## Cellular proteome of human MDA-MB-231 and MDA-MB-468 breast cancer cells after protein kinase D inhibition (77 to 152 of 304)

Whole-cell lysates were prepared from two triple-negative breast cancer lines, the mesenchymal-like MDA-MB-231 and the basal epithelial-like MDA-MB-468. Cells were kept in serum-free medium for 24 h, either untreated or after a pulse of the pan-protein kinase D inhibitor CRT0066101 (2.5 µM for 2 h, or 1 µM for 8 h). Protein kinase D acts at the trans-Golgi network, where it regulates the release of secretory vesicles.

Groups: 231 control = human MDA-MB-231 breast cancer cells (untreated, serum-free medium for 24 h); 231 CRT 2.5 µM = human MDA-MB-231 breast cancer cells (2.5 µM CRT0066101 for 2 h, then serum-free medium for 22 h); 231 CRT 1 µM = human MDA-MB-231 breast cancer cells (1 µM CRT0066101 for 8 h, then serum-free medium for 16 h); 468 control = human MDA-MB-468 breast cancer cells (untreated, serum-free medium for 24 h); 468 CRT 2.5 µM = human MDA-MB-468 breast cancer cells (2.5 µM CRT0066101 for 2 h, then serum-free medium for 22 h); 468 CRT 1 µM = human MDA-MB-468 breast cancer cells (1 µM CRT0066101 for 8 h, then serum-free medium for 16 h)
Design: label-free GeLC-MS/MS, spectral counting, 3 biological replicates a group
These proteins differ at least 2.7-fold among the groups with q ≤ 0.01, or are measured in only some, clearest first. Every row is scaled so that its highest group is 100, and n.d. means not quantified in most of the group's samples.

gene,protein_name,231 control,231 CRT 2.5 µM,231 CRT 1 µM,468 control,468 CRT 2.5 µM,468 CRT 1 µM
CAV1/CAV3,Caveolin-1,87,100,99,15,18,20
SPATS2L,SPATS2-like protein,100,70,76,9,9,9
ACOX1,Peroxisomal acyl-coenzyme A oxidase 1,16,27,20,100,98,90
PODXL,Podocalyxin,93,84,100,14,22,18
GATD3,"Glutamine amidotransferase-like class 1 domain-containing protein 3, mitochondrial",14,24,24,100,99,99
NT5E,5'-nucleotidase,100,94,88,11,14,17
SAMHD1,Deoxynucleoside triphosphate triphosphohydrolase SAMHD1,100,78,70,5,5,8
PSAP,Prosaposin,100,86,91,18,19,22
CCN1,CCN family member 1,87,83,100,18,35,31
STK10,Serine/threonine-protein kinase 10,92,81,100,17,17,15
HTATSF1,17S U2 SnRNP complex component HTATSF1,17,14,16,91,100,99
PLOD2,"Procollagen-lysine,2-oxoglutarate 5-dioxygenase 2",100,79,72,12,8,13
LDLR,Low-density lipoprotein receptor,100,62,74,28,23,22
SEC24D,Protein transport protein Sec24D,100,66,89,9,n.d.,9
HPCAL1/HPCA,Hippocalcin-like protein 1,82,94,100,31,13,29
GAA,Lysosomal alpha-glucosidase,25,13,22,86,91,100
VAT1,Synaptic vesicle membrane protein VAT-1 homolog,85,97,100,21,28,30
ARAP1,"Arf-GAP with Rho-GAP domain, ANK repeat and PH domain-containing protein 1",100,98,81,28,17,15
TACSTD2,Tumor-associated calcium signal transducer 2,16,25,28,69,100,78
BIRC6,Dual E2 ubiquitin-conjugating enzyme/E3 ubiquitin-protein ligase BIRC6,15,14,23,100,53,98
SQSTM1,Sequestosome-1,88,90,100,18,14,27
EFHD1,EF-hand domain-containing protein D1,15,18,25,100,80,90
PHGDH,D-3-phosphoglycerate dehydrogenase,32,32,31,94,100,97
EPB41L1,Band 4.1-like protein 1,27,23,19,100,93,98
UACA,Uveal autoantigen with coiled-coil domains and ankyrin repeats,92,73,100,10,n.d.,10
PKP3,Plakophilin-3,26,19,21,91,100,82
ACSL4,Long-chain-fatty-acid--CoA ligase 4,100,89,100,24,22,28
BSG,Basigin,100,93,89,19,28,25
SUN2,SUN domain-containing protein 2,100,86,80,16,9,8
ECH1,"Delta(3,5)-Delta(2,4)-dienoyl-CoA isomerase, mitochondrial",22,33,45,86,100,100
ACSL1,Long-chain-fatty-acid--CoA ligase 1,17,20,18,59,100,93
DOCK7,Dedicator of cytokinesis protein 7,100,77,83,14,30,28
UPP1,Uridine phosphorylase 1,20,10,n.d.,100,63,66
TNKS1BP1,182 kDa tankyrase-1-binding protein,30,27,29,98,100,89
GNL1,Guanine nucleotide-binding protein-like 1,35,24,19,82,95,100
TKFC,Triokinase/FMN cyclase,n.d.,16,n.d.,95,100,88
GBE1,"1,4-alpha-glucan-branching enzyme",98,94,100,19,19,22
CRYBG1,Beta/gamma crystallin domain-containing protein 1,19,14,16,100,96,97
UBA2,SUMO-activating enzyme subunit 2,27,18,19,100,81,89
PML,Protein PML,84,69,100,20,24,21
AKR1C1,Aldo-keto reductase family 1 member C1,23,28,21,97,100,92
EFHD2,EF-hand domain-containing protein D2,88,94,100,38,29,33
TRMT1,tRNA (guanine(26)-N(2))-dimethyltransferase,35,27,6,70,100,82
PTPRK,Receptor-type tyrosine-protein phosphatase kappa,20,18,16,72,84,100
PSPH,Phosphoserine phosphatase,34,25,32,100,93,94
LGALS1,Galectin-1,95,87,100,28,30,25
HBS1L,HBS1-like protein,36,25,26,100,86,91
NR3C1,Glucocorticoid receptor,83,100,86,16,38,15
ATP6V1B1,"V-type proton ATPase subunit B, kidney isoform",20,20,19,83,100,86
USP14,Ubiquitin carboxyl-terminal hydrolase 14,40,37,28,89,98,100
NT5DC1,5'-nucleotidase domain-containing protein 1,15,15,20,87,94,100
SEC23A,Protein transport protein Sec23A,100,73,79,19,14,13
FAM50A/FAM50B,Protein FAM50A,23,25,21,77,83,100
LDHB/LDHC,L-lactate dehydrogenase B chain,98,100,95,37,34,27
MVP,Major vault protein,100,78,88,35,33,33
RBM26,RNA-binding protein 26,31,24,33,67,100,84
LRBA,Lipopolysaccharide-responsive and beige-like anchor protein,28,26,25,92,96,100
CHCHD2/CHCHD2P9,Coiled-coil-helix-coiled-coil-helix domain-containing protein 2,27,26,24,89,100,75
TP53BP1,TP53-binding protein 1,100,66,74,41,16,25
HYI,Putative hydroxypyruvate isomerase,50,73,100,15,16,14
HMGCS1/HMGCS2,"Hydroxymethylglutaryl-CoA synthase, cytoplasmic",41,31,47,100,79,99
NPC2,NPC intracellular cholesterol transporter 2,87,98,100,46,22,34
TYMS,Thymidylate synthase,29,22,25,87,100,91
NHLRC2,NHL repeat-containing protein 2,100,66,68,22,27,17
P3H1,Prolyl 3-hydroxylase 1,79,94,100,30,22,33
TPM1,Tropomyosin alpha-1 chain,26,28,32,96,90,100
PHLDA2,Pleckstrin homology-like domain family A member 2,21,18,25,93,100,96
NIBAN1,Protein Niban 1,100,95,100,28,20,19
QDPR,Dihydropteridine reductase,54,100,61,27,13,33
NHERF1,Na(+)/H(+) exchange regulatory cofactor NHE-RF1,42,31,38,97,100,92
TUBB3,Tubulin beta-3 chain,90,100,94,24,19,22
PXN,Paxillin,100,72,63,13,12,10
NAPG,Gamma-soluble NSF attachment protein,34,27,23,100,89,97
YKT6,Synaptobrevin homolog YKT6,26,31,33,70,94,100
NSDHL,"Sterol-4-alpha-carboxylate 3-dehydrogenase, decarboxylating",38,39,29,100,92,96
DPP9,Dipeptidyl peptidase 9,78,97,100,16,20,21